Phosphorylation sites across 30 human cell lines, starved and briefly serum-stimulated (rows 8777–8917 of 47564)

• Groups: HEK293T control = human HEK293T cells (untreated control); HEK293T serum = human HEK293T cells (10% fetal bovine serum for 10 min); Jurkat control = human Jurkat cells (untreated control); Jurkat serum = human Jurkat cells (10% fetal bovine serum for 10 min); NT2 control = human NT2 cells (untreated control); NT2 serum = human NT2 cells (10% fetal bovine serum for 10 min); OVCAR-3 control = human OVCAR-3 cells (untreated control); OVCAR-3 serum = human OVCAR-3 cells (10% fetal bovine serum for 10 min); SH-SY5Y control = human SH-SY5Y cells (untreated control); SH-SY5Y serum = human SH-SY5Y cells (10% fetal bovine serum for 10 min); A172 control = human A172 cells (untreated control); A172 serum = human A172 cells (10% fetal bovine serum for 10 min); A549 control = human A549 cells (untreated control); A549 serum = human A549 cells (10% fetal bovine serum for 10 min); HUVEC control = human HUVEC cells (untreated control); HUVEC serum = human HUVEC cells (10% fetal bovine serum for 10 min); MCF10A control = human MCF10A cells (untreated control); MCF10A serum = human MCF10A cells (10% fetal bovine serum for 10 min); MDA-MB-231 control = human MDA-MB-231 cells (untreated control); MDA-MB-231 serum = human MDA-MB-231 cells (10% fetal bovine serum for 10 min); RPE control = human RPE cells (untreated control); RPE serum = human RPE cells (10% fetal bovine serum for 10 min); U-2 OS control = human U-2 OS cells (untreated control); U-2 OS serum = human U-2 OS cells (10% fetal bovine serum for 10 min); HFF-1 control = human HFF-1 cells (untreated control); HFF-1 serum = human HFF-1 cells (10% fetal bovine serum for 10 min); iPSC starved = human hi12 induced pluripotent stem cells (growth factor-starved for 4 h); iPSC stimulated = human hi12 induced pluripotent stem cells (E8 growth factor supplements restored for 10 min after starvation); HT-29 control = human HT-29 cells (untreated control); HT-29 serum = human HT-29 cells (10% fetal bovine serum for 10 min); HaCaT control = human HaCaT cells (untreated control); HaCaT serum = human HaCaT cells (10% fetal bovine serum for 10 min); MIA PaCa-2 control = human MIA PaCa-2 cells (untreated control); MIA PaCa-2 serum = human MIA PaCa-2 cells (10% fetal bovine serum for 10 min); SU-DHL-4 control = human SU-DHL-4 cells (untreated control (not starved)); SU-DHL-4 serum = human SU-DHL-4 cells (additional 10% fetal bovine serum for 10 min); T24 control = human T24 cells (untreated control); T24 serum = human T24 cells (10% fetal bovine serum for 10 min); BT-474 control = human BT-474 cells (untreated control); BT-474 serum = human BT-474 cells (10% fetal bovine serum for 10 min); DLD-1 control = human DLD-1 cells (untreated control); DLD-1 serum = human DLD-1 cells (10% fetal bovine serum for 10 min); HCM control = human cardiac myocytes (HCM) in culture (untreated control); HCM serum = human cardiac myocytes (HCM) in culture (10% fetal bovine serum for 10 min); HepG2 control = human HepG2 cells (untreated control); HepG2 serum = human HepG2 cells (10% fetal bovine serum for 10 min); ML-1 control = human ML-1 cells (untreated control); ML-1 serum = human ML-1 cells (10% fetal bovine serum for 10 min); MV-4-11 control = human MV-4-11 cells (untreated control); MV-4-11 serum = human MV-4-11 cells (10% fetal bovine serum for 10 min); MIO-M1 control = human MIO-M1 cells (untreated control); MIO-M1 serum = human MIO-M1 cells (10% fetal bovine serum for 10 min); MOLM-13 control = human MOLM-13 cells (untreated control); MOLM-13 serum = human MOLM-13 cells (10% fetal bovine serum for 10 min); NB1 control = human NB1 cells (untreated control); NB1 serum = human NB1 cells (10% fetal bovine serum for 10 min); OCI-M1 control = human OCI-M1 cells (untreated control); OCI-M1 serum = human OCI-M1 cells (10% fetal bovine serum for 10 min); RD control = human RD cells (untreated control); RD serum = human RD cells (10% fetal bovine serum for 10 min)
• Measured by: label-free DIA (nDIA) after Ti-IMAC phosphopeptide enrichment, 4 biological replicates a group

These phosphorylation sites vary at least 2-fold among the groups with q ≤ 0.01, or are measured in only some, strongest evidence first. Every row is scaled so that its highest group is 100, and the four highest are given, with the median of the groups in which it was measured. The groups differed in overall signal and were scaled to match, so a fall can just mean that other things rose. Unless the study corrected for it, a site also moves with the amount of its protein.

| gene name | residue | accession | description | levels |
| --- | --- | --- | --- | --- |
| FTSJ1 | S271 | Q9UET6 | tRNA (cytidine(32)/guanosine(34)-2'-O)-methyltransferase | OCI-M1 control (100), OCI-M1 serum (98), U-2 OS serum (97), MIA PaCa-2 serum (95), median of 60 (26) |
| SHROOM1 | T103 | Q2M3G4 | Protein Shroom1 | MIO-M1 serum (100), HFF-1 serum (53), MCF10A serum (41), HepG2 serum (40), median of 44 (10) |
| PNP | S33 | P00491 | Purine nucleoside phosphorylase | SU-DHL-4 control (100), SU-DHL-4 serum (95), ML-1 control (90), ML-1 serum (82), median of 36 (36) |
| CASKIN2 | T370 | Q8WXE0 | Caskin-2 | iPSC stimulated (100), OVCAR-3 serum (72), OVCAR-3 control (61), iPSC starved (60), median of 28 (9) |
| TOR1AIP1 | S315 | Q5JTV8 | Torsin-1A-interacting protein 1 | HaCaT control (100), HaCaT serum (95), Jurkat control (61), T24 control (58), median of 56 (19) |
| LRBA | S1498 | P50851 | Lipopolysaccharide-responsive and beige-like anchor protein | HT-29 control (100), HT-29 serum (84), ML-1 control (80), MCF10A control (77), median of 60 (20) |
| SPC25 | S12 | Q9HBM1 | Kinetochore protein Spc25 | SH-SY5Y control (100), MOLM-13 control (89), SH-SY5Y serum (79), NT2 control (64), median of 34 (23) |
| EMC4 | S22 | Q5J8M3 | ER membrane protein complex subunit 4 | HepG2 serum (100), HepG2 control (88), MIO-M1 control (87), MIO-M1 serum (65), median of 30 (4) |
| TRIM46 | S330 | Q7Z4K8 | Tripartite motif-containing protein 46 | NB1 control (100), NB1 serum (90), ML-1 control (15), ML-1 serum (12), median of 20 (2) |
| RC3H2 | S808 | Q9HBD1 | Roquin-2 | MCF10A serum (100), HaCaT serum (96), NB1 control (94), MIA PaCa-2 serum (93), median of 58 (34) |
| RIPK2 | S527 | O43353 | Receptor-interacting serine/threonine-protein kinase 2 | HFF-1 serum (100), HUVEC serum (92), HCM serum (85), MIO-M1 serum (69), median of 52 (13) |
| PI4KA | T250 | P42356 | Phosphatidylinositol 4-kinase alpha | HCM control (100), MIO-M1 control (77), ML-1 control (73), HCM serum (53), median of 60 (8) |
| SLX4 | S1028 | Q8IY92 | Structure-specific endonuclease subunit SLX4 | MV-4-11 control (100), MV-4-11 serum (99), SU-DHL-4 control (70), SU-DHL-4 serum (70), median of 60 (10) |
| STMN3 | S50 | Q9NZ72 | Stathmin-3 | MIA PaCa-2 serum (100), NB1 serum (76), NB1 control (65), MIA PaCa-2 control (60), median of 30 (5) |
| TNS3 | S887 | Q68CZ2 | Tensin-3 | RPE control (100), RPE serum (72), ML-1 control (64), ML-1 serum (61), median of 46 (21) |
| PTPN12 | T454 | Q05209 | Tyrosine-protein phosphatase non-receptor type 12 | HCM control (100), HCM serum (88), MCF10A serum (86), HUVEC serum (50), median of 38 (20) |
| CGN | S338 | Q9P2M7 | Cingulin | MCF10A control (100), MCF10A serum (71), NT2 control (52), DLD-1 control (51), median of 36 (3) |
| ZNF358 | S146 | Q9NW07 | Zinc finger protein 358 | RD control (100), MIO-M1 control (98), NB1 control (95), NB1 serum (67), median of 38 (22) |
| ZNF853 | S63 | P0CG23 | Zinc finger protein 853 | SH-SY5Y control (100), SH-SY5Y serum (86), U-2 OS control (26), NB1 serum (26), median of 26 (16) |
| KAZN | S339 | Q674X7 | Kazrin | OVCAR-3 serum (100), OVCAR-3 control (89), NT2 control (55), HEK293T control (37), median of 34 (6) |
| ARHGAP5 | S1202 | Q13017 | Rho GTPase-activating protein 5 | MIA PaCa-2 serum (100), MIA PaCa-2 control (76), MDA-MB-231 serum (40), MCF10A serum (36), median of 54 (6) |
| DOCK7 | S963 | Q96N67 | Dedicator of cytokinesis protein 7 | HFF-1 serum (100), RPE control (63), HUVEC control (56), HFF-1 control (55), median of 54 (11) |
| SIPA1L1 | S1393 | O43166 | Signal-induced proliferation-associated 1-like protein 1 | HFF-1 control (100), HCM control (67), OVCAR-3 control (58), HFF-1 serum (54), median of 44 (7) |
| PARP1 | S179 | P09874 | Poly [ADP-ribose] polymerase 1 | NT2 control (100), SU-DHL-4 control (62), SU-DHL-4 serum (60), iPSC starved (29), median of 30 (5) |
| GPHN | T286 | Q9NQX3 | Gephyrin | NB1 control (100), HaCaT control (67), HT-29 control (61), NB1 serum (52), median of 34 (16) |
| SBF1 | T1694 | O95248 | Myotubularin-related protein 5 | HFF-1 control (100), HUVEC control (83), ML-1 control (80), RPE control (68), median of 48 (17) |
| AASDH | S724 | Q4L235 | Beta-alanine-activating enzyme | MOLM-13 serum (100), MOLM-13 control (94), U-2 OS serum (71), OCI-M1 serum (69), median of 54 (17) |
| APLF | S131 | Q8IW19 | Aprataxin and PNK-like factor | HFF-1 serum (100), HFF-1 control (93), MDA-MB-231 serum (53), DLD-1 serum (47), median of 44 (16) |
| CASKIN2 | S403 | Q8WXE0 | Caskin-2 | HFF-1 serum (100), HFF-1 control (82), HUVEC control (77), OVCAR-3 control (64), median of 54 (26) |
| PABPC1 | S342 | P11940 | Polyadenylate-binding protein 1 | OCI-M1 control (100), OCI-M1 serum (89), MOLM-13 control (88), MOLM-13 serum (75), median of 32 (19) |
| GATA2 | S92 | P23769 | Endothelial transcription factor GATA-2 | OCI-M1 serum (100), OCI-M1 control (75), MOLM-13 control (37), MOLM-13 serum (35), median of 14 (6) |
| JUP | Y74 | P14923 | Junction plakoglobin | HaCaT control (100), HaCaT serum (49), MCF10A serum (38), MCF10A control (35), median of 30 (4) |
| TOP2A | S1495 | P11388 | DNA topoisomerase 2-alpha | iPSC stimulated (100), A549 control (81), A549 serum (77), U-2 OS serum (73), median of 50 (14) |
| RFC1 | S368 | P35251 | Replication factor C subunit 1 | SU-DHL-4 serum (100), SU-DHL-4 control (71), HaCaT control (47), MIA PaCa-2 control (43), median of 20 (8) |
| ALYREF | S8 | Q86V81 | THO complex subunit 4 | Jurkat serum (100), MOLM-13 serum (94), OCI-M1 serum (88), Jurkat control (87), median of 60 (43) |
| OCIAD1 | S209 | Q9NX40 | OCIA domain-containing protein 1 | ML-1 serum (100), ML-1 control (82), iPSC starved (70), MIA PaCa-2 serum (65), median of 58 (31) |
| GON4L | S1977 | Q3T8J9 | GON-4-like protein | HEK293T control (100), NT2 control (87), NB1 control (75), HEK293T serum (74), median of 58 (19) |
| TACC3 | T59 | Q9Y6A5 | Transforming acidic coiled-coil-containing protein 3 | T24 control (100), OVCAR-3 serum (73), OVCAR-3 control (70), MIO-M1 serum (66), median of 56 (27) |
| HIC1 | S366 | Q14526 | Hypermethylated in cancer 1 protein | HCM control (100), HCM serum (90), RD control (51), RD serum (49), median of 34 (5) |
| BLZF1 | S15 | Q9H2G9 | Golgin-45 | BT-474 control (100), BT-474 serum (98), HUVEC control (63), RD control (57), median of 54 (25) |
| RPS3 | S104 | P23396 | Small ribosomal subunit protein uS3 | MOLM-13 control (100), MOLM-13 serum (95), ML-1 control (28), MV-4-11 serum (27), median of 58 (7) |
| PTPN13 | S911 | Q12923 | Tyrosine-protein phosphatase non-receptor type 13 | HFF-1 control (100), HFF-1 serum (62), HEK293T control (39), HaCaT control (34), median of 36 (7) |
| NAA30 | S55 | Q147X3 | N-alpha-acetyltransferase 30 | HaCaT control (100), T24 serum (95), HaCaT serum (95), MIA PaCa-2 control (84), median of 52 (3) |
| SRGAP2 | S930 | O75044 | SLIT-ROBO Rho GTPase-activating protein 2 | MCF10A serum (100), HFF-1 serum (93), U-2 OS control (78), HFF-1 control (78), median of 58 (23) |
| MELK | T446 | Q14680 | Maternal embryonic leucine zipper kinase | MDA-MB-231 control (100), OVCAR-3 serum (74), MDA-MB-231 serum (63), OVCAR-3 control (55), median of 40 (20) |
| DOCK8 | S904 | Q8NF50 | Dedicator of cytokinesis protein 8 | SU-DHL-4 serum (100), SU-DHL-4 control (89), MV-4-11 serum (80), MV-4-11 control (79), median of 20 (7) |
| WIPF1 | S234 | O43516 | WAS/WASL-interacting protein family member 1 | HFF-1 control (100), HUVEC serum (88), HCM control (84), HUVEC control (76), median of 40 (13) |
| SMAD3 | T132 | P84022 | Mothers against decapentaplegic homolog 3 | ML-1 control (100), HCM control (88), HCM serum (79), ML-1 serum (79), median of 60 (18) |
| SMARCA5 | S137 | O60264 | SWI/SNF-related matrix-associated actin-dependent regulator of chromatin subfamily A member 5 | HCM control (100), HCM serum (69), BT-474 control (69), HT-29 control (66), median of 58 (12) |
| ZNF202 | S466 | O95125 | Zinc finger protein 202 | NT2 control (100), iPSC starved (89), iPSC stimulated (89), NT2 serum (88), median of 54 (11) |
| RAI14 | S419 | Q9P0K7 | Ankycorbin | HUVEC serum (100), HUVEC control (100), T24 control (96), HCM control (88), median of 50 (18) |
| MYO18A | S164 | Q92614 | Unconventional myosin-XVIIIa | A549 serum (100), MCF10A serum (86), A549 control (83), MIA PaCa-2 control (83), median of 56 (24) |
| SLC20A2 | S259 | Q08357 | Sodium-dependent phosphate transporter 2 | OVCAR-3 serum (100), OVCAR-3 control (88), MCF10A control (58), MCF10A serum (58), median of 60 (9) |
| TPRN | S175 | Q4KMQ1 | Taperin | OVCAR-3 serum (100), OVCAR-3 control (61), OCI-M1 serum (52), HaCaT serum (48), median of 36 (6) |
| KMT2A | S2151 | Q03164 | Histone-lysine N-methyltransferase 2A | MDA-MB-231 serum (100), MDA-MB-231 control (96), SH-SY5Y serum (96), T24 control (95), median of 56 (46) |
| DENND4C | S1293 | Q5VZ89 | DENN domain-containing protein 4C | HUVEC control (100), A549 control (65), HUVEC serum (52), A172 control (44), median of 42 (6) |
| CHMP6 | S119 | Q96FZ7 | Charged multivesicular body protein 6 | HCM serum (100), HCM control (87), NB1 control (63), NB1 serum (63), median of 58 (22) |
| DOCK2 | S1731 | Q92608 | Dedicator of cytokinesis protein 2 | SU-DHL-4 serum (100), SU-DHL-4 control (98), OCI-M1 serum (57), Jurkat serum (53), median of 20 (12) |
| TP53BP1 | S1104 | Q12888 | TP53-binding protein 1 | RD control (100), RD serum (64), HCM control (57), BT-474 control (44), median of 50 (6) |
| ZFYVE21 | S32 | Q9BQ24 | Zinc finger FYVE domain-containing protein 21 | iPSC stimulated (100), OCI-M1 control (83), T24 serum (76), BT-474 serum (74), median of 36 (33) |
| UBN1 | S821 | Q9NPG3 | Ubinuclein-1 | Jurkat control (100), Jurkat serum (94), BT-474 control (74), OCI-M1 control (65), median of 50 (8) |
| MARK1 | S394 | Q9P0L2 | Serine/threonine-protein kinase MARK1 | NB1 serum (100), NB1 control (83), iPSC starved (72), iPSC stimulated (64), median of 22 (42) |
| IRX3 | S372 | P78415 | Iroquois-class homeodomain protein IRX-3 | MV-4-11 serum (100), MV-4-11 control (90), MCF10A control (77), BT-474 control (39), median of 18 (11) |
| RRAGC | S2 | Q9HB90 | Ras-related GTP-binding protein C | OCI-M1 serum (100), MOLM-13 control (72), OCI-M1 control (71), MOLM-13 serum (69), median of 32 (23) |
| PLCH1 | S1386 | Q4KWH8 | 1-phosphatidylinositol 4,5-bisphosphate phosphodiesterase eta-1 | NT2 control (100), NT2 serum (80), iPSC stimulated (74), iPSC starved (71), median of 22 (30) |
| PPP1R12A | S422 | O14974 | Protein phosphatase 1 regulatory subunit 12A | T24 serum (100), T24 control (96), HaCaT control (90), SU-DHL-4 control (70), median of 48 (7) |
| NRIP1 | S671 | P48552 | Nuclear receptor-interacting protein 1 | HepG2 control (100), HepG2 serum (99), NB1 serum (71), MV-4-11 serum (58), median of 28 (27) |
| CEP170B | S1199 | Q9Y4F5 | Centrosomal protein of 170 kDa protein B | HT-29 control (100), MCF10A control (98), HT-29 serum (85), HaCaT control (82), median of 40 (5) |
| ZZEF1 | S1540 | O43149 | Zinc finger ZZ-type and EF-hand domain-containing protein 1 | HCM serum (100), MCF10A serum (78), HFF-1 serum (65), MIO-M1 serum (51), median of 54 (10) |
| RIF1 | T1408 | Q5UIP0 | Telomere-associated protein RIF1 | iPSC starved (100), iPSC stimulated (75), Jurkat serum (35), A549 control (33), median of 34 (14) |
| BLTP3A | S1087 | Q6BDS2 | Bridge-like lipid transfer protein family member 3A | OVCAR-3 serum (100), MIO-M1 serum (75), NB1 serum (75), DLD-1 serum (53), median of 32 (16) |
| TSSC4 | S93 | Q9Y5U2 | U5 small nuclear ribonucleoprotein TSSC4 | MIO-M1 serum (100), ML-1 serum (78), SU-DHL-4 control (70), HT-29 serum (52), median of 44 (9) |
| DLGAP5 | S777 | Q15398 | Disks large-associated protein 5 | OVCAR-3 serum (100), OVCAR-3 control (98), T24 serum (61), HaCaT serum (49), median of 58 (12) |
| ERCC6L | S971 | Q2NKX8 | DNA excision repair protein ERCC-6-like | HaCaT control (100), HaCaT serum (82), OVCAR-3 serum (45), DLD-1 control (39), median of 58 (8) |
| RAB7A | T168 | P51149 | Ras-related protein Rab-7a | HCM control (100), HCM serum (92), MIO-M1 control (39), MIO-M1 serum (38), median of 46 (5) |
| CEP170 | S359 | Q5SW79 | Centrosomal protein of 170 kDa | HCM control (100), HUVEC control (95), NB1 serum (94), NB1 control (93), median of 60 (23) |
| ARL6IP4 | S141 | Q66PJ3 | ADP-ribosylation factor-like protein 6-interacting protein 4 | MIA PaCa-2 serum (100), MIA PaCa-2 control (87), HepG2 serum (86), HepG2 control (66), median of 54 (20) |
| SHROOM2 | S1039 | Q13796 | Protein Shroom2 | HUVEC serum (100), BT-474 serum (89), NT2 serum (84), HUVEC control (81), median of 32 (27) |
| SF3A1 | S451 | Q15459 | Splicing factor 3A subunit 1 | Jurkat serum (100), U-2 OS serum (86), Jurkat control (70), U-2 OS control (66), median of 54 (24) |
| TNKS1BP1 | S1452 | Q9C0C2 | 182 kDa tankyrase-1-binding protein | HaCaT control (100), HT-29 control (91), HT-29 serum (65), HaCaT serum (53), median of 42 (12) |
| ARHGAP32 | S1220 | A7KAX9 | Rho GTPase-activating protein 32 | HaCaT control (100), BT-474 control (73), HaCaT serum (70), DLD-1 control (69), median of 48 (3) |
| SRCAP | S2430 | Q6ZRS2 | Helicase SRCAP | SU-DHL-4 control (100), SU-DHL-4 serum (99), HT-29 serum (77), HEK293T control (72), median of 42 (30) |
| AFDN | S1173 | P55196 | Afadin | RD control (100), RD serum (94), OVCAR-3 control (83), OVCAR-3 serum (43), median of 50 (5) |
| AFDN | S1172 | P55196 | Afadin | RD control (100), RD serum (94), OVCAR-3 control (83), OVCAR-3 serum (43), median of 50 (5) |
| TRIP6 | T27 | Q15654 | Thyroid receptor-interacting protein 6 | MIO-M1 control (100), iPSC starved (81), A172 serum (78), T24 control (69), median of 48 (14) |
| PTPRU | T867 | Q92729 | Receptor-type tyrosine-protein phosphatase U | HFF-1 control (100), NT2 control (97), HEK293T control (73), NT2 serum (67), median of 34 (20) |
| HNRNPL | S544 | P14866 | Heterogeneous nuclear ribonucleoprotein L | MOLM-13 serum (100), MOLM-13 control (95), SU-DHL-4 control (69), SU-DHL-4 serum (54), median of 42 (6) |
| RAPGEF1 | S281 | Q13905 | Rap guanine nucleotide exchange factor 1 | Jurkat control (100), RD control (86), Jurkat serum (85), MV-4-11 control (73), median of 58 (20) |
| THRAP3 | S308 | Q9Y2W1 | Thyroid hormone receptor-associated protein 3 | MIA PaCa-2 control (100), MIA PaCa-2 serum (92), SU-DHL-4 serum (89), SU-DHL-4 control (89), median of 48 (48) |
| CAMSAP3 | S487 | Q9P1Y5 | Calmodulin-regulated spectrin-associated protein 3 | BT-474 serum (100), HepG2 serum (93), BT-474 control (87), HepG2 control (74), median of 20 (21) |
| CTNNB1 | S45 | P35222 | Catenin beta-1 | MCF10A control (100), HUVEC control (90), MCF10A serum (79), HUVEC serum (77), median of 50 (17) |
| PBRM1 | S1405 | Q86U86 | Protein polybromo-1 | MV-4-11 serum (100), MV-4-11 control (87), Jurkat serum (68), Jurkat control (63), median of 46 (14) |
| RTN3 | S453 | O95197 | Reticulon-3 | NB1 serum (100), OVCAR-3 serum (92), NB1 control (85), BT-474 control (82), median of 40 (6) |
| PMS2 | S603 | P54278 | Mismatch repair endonuclease PMS2 | U-2 OS control (100), U-2 OS serum (66), MIO-M1 serum (41), MIO-M1 control (37), median of 28 (10) |
| RBM15B | T238 | Q8NDT2 | Putative RNA-binding protein 15B | NB1 control (100), BT-474 control (96), NB1 serum (84), RPE control (83), median of 42 (21) |
| NCOA1 | S22 | Q15788 | Nuclear receptor coactivator 1 | RD control (100), RD serum (92), NB1 control (48), NB1 serum (42), median of 60 (11) |
| RYBP | Y70 | Q8N488 | RING1 and YY1-binding protein | NT2 control (100), OCI-M1 control (88), OCI-M1 serum (67), iPSC starved (54), median of 46 (12) |
| CHORDC1 | T47 | Q9UHD1 | Cysteine and histidine-rich domain-containing protein 1 | SU-DHL-4 control (100), SU-DHL-4 serum (88), iPSC stimulated (24), iPSC starved (23), median of 60 (8) |
| PKP4 | T1017 | Q99569 | Plakophilin-4 | HepG2 serum (100), MCF10A serum (92), HFF-1 serum (90), HFF-1 control (74), median of 50 (21) |
| SPICE1 | T537 | Q8N0Z3 | Spindle and centriole-associated protein 1 | SH-SY5Y serum (100), OVCAR-3 control (54), SH-SY5Y control (53), OVCAR-3 serum (33), median of 40 (5) |
| CAVIN2 | S288 | O95810 | Caveolae-associated protein 2 | HUVEC control (100), HUVEC serum (63), A172 control (62), A172 serum (49), median of 32 (8) |
| CRYBG3 | S716 | Q68DQ2 | Very large A-kinase anchor protein | MIO-M1 control (100), NB1 control (96), NB1 serum (79), DLD-1 control (73), median of 52 (24) |
| SHANK2 | T1278 | Q9UPX8 | SH3 and multiple ankyrin repeat domains protein 2 | BT-474 control (100), BT-474 serum (75), NB1 control (38), HepG2 control (31), median of 24 (6) |
| AHNAK2 | S2327 | Q8IVF2 | Protein AHNAK2 | A172 control (100), HaCaT control (90), MIA PaCa-2 control (89), RPE control (86), median of 20 (11) |
| MAPK12 | Y185 | P53778 | Mitogen-activated protein kinase 12 | MV-4-11 control (100), MV-4-11 serum (89), HFF-1 serum (67), HUVEC serum (61), median of 46 (11) |
| PPP1R12A | S995 | O14974 | Protein phosphatase 1 regulatory subunit 12A | MIO-M1 serum (100), HFF-1 serum (76), HFF-1 control (75), RPE control (71), median of 60 (14) |
| RPS6KA6 | S372 | Q9UK32 | Ribosomal protein S6 kinase alpha-6 | NT2 control (100), NT2 serum (97), ML-1 control (68), SH-SY5Y serum (45), median of 32 (12) |
| LRCH4 | S506 | O75427 | Leucine-rich repeat and calponin homology domain-containing protein 4 | MIO-M1 serum (100), HUVEC control (76), HCM control (69), MDA-MB-231 control (68), median of 58 (30) |
| CCNT1 | S340 | O60563 | Cyclin-T1 | MIO-M1 serum (100), U-2 OS serum (80), RPE serum (47), ML-1 serum (40), median of 38 (6) |
| TBC1D5 | S43 | Q92609 | TBC1 domain family member 5 | MCF10A serum (100), RPE serum (89), MCF10A control (72), MIO-M1 serum (56), median of 60 (13) |
| SUPT7L | S108 | O94864 | STAGA complex 65 subunit gamma | Jurkat serum (100), Jurkat control (75), U-2 OS serum (61), MOLM-13 control (58), median of 60 (26) |
| NAA30 | S89 | Q147X3 | N-alpha-acetyltransferase 30 | HUVEC serum (100), HUVEC control (96), HCM control (68), RD control (36), median of 46 (15) |
| GTF2I | S722 | P78347 | General transcription factor II-I | MOLM-13 serum (100), MOLM-13 control (93), BT-474 serum (88), MIO-M1 serum (80), median of 58 (17) |
| ELAVL4 | S38 | P26378 | ELAV-like protein 4 | SH-SY5Y control (100), SH-SY5Y serum (94), NB1 control (87), NB1 serum (83), median of 8 (1) |
| ZNF687 | S1211 | Q8N1G0 | Zinc finger protein 687 | NT2 control (100), NT2 serum (87), iPSC stimulated (58), iPSC starved (54), median of 54 (9) |
| EEA1 | S354 | Q15075 | Early endosome antigen 1 | HUVEC serum (100), HFF-1 control (100), HFF-1 serum (97), HUVEC control (89), median of 54 (14) |
| PRICKLE3 | S453 | O43900 | Prickle planar cell polarity protein 3 | U-2 OS serum (100), T24 serum (89), ML-1 serum (71), OCI-M1 control (63), median of 54 (15) |
| DENND5B | S178 | Q6ZUT9 | DENN domain-containing protein 5B | MIA PaCa-2 serum (100), MIA PaCa-2 control (83), ML-1 serum (57), MIO-M1 serum (56), median of 48 (23) |
| KIAA0753 | S287 | Q2KHM9 | Protein moonraker | iPSC starved (100), iPSC stimulated (98), A549 serum (83), A549 control (76), median of 58 (27) |
| TCF12 | T313 | Q99081 | Transcription factor 12 | SH-SY5Y control (100), SH-SY5Y serum (73), NB1 serum (71), NB1 control (65), median of 38 (12) |
| RBMX | S249 | P38159 | RNA-binding motif protein, X chromosome | SU-DHL-4 serum (100), SU-DHL-4 control (77), MV-4-11 control (73), NT2 serum (64), median of 58 (29) |
| PTPRK | T860 | Q15262 | Receptor-type tyrosine-protein phosphatase kappa | HepG2 serum (100), HepG2 control (81), HFF-1 serum (77), MCF10A serum (49), median of 32 (29) |
| USP36 | S871 | Q9P275 | Ubiquitin carboxyl-terminal hydrolase 36 | NT2 control (100), NT2 serum (86), iPSC starved (78), iPSC stimulated (78), median of 54 (31) |
| ATP1B3 | S8 | P54709 | Sodium/potassium-transporting ATPase subunit beta-3 | HepG2 control (100), HepG2 serum (97), MCF10A control (56), MIA PaCa-2 serum (46), median of 38 (3) |
| RELA | S316 | Q04206 | Transcription factor p65 | T24 control (100), BT-474 serum (92), BT-474 control (78), MDA-MB-231 control (76), median of 46 (27) |
| TSC1 | S1080 | Q92574 | Hamartin | HFF-1 serum (100), HCM serum (68), RPE serum (56), HCM control (50), median of 40 (16) |
| AXIN2 | S70 | Q9Y2T1 | Axin-2 | HepG2 control (100), HepG2 serum (80), DLD-1 control (60), DLD-1 serum (39), median of 26 (3) |
| GOLGB1 | S967 | Q14789 | Golgin subfamily B member 1 | HepG2 control (100), HepG2 serum (85), OVCAR-3 control (72), BT-474 serum (70), median of 38 (22) |
| MYADM | S16 | Q96S97 | Myeloid-associated differentiation marker | HFF-1 serum (100), HCM serum (66), RPE serum (38), OVCAR-3 serum (32), median of 14 (10) |
| MKI67 | T347 | P46013 | Proliferation marker protein Ki-67 | OVCAR-3 control (100), OVCAR-3 serum (88), T24 control (80), T24 serum (67), median of 46 (17) |
| NFIL3 | S353 | Q16649 | Nuclear factor interleukin-3-regulated protein | HepG2 serum (100), MV-4-11 serum (93), HCM serum (92), MV-4-11 control (91), median of 58 (16) |
| AHNAK | S4715 | Q09666 | Neuroblast differentiation-associated protein AHNAK | HFF-1 control (100), MIO-M1 serum (95), HFF-1 serum (78), ML-1 control (66), median of 34 (9) |
| RGL3 | S573 | Q3MIN7 | Ral guanine nucleotide dissociation stimulator-like 3 | HT-29 serum (100), HT-29 control (79), OVCAR-3 serum (64), BT-474 serum (54), median of 30 (7) |
| HOXC10 | S189 | Q9NYD6 | Homeobox protein Hox-C10 | HFF-1 serum (100), HFF-1 control (81), HaCaT serum (68), HaCaT control (59), median of 20 (13) |
| GPATCH1 | S715 | Q9BRR8 | G patch domain-containing protein 1 | MV-4-11 serum (100), MV-4-11 control (91), RD control (87), RD serum (82), median of 34 (16) |
| CDCA5 | S209 | Q96FF9 | Sororin | BT-474 control (100), BT-474 serum (98), iPSC stimulated (67), iPSC starved (66), median of 58 (27) |
| SLC7A5 | S31 | Q01650 | Large neutral amino acids transporter small subunit 1 | iPSC starved (100), A549 control (89), MCF10A control (87), iPSC stimulated (83), median of 56 (13) |
| TEX2 | S295 | Q8IWB9 | Testis-expressed protein 2 | MCF10A control (100), MCF10A serum (96), HCM control (58), RPE serum (54), median of 60 (13) |
| XPR1 | S668 | Q9UBH6 | Solute carrier family 53 member 1 | NB1 serum (100), ML-1 serum (92), HFF-1 serum (88), ML-1 control (83), median of 58 (30) |
| DENND4C | S1799 | Q5VZ89 | DENN domain-containing protein 4C | NB1 serum (100), NB1 control (98), HFF-1 control (91), HUVEC control (88), median of 42 (25) |
| ZBTB38 | S297 | Q8NAP3 | Zinc finger and BTB domain-containing protein 38 | RPE control (100), RPE serum (75), HFF-1 control (59), MCF10A control (52), median of 30 (17) |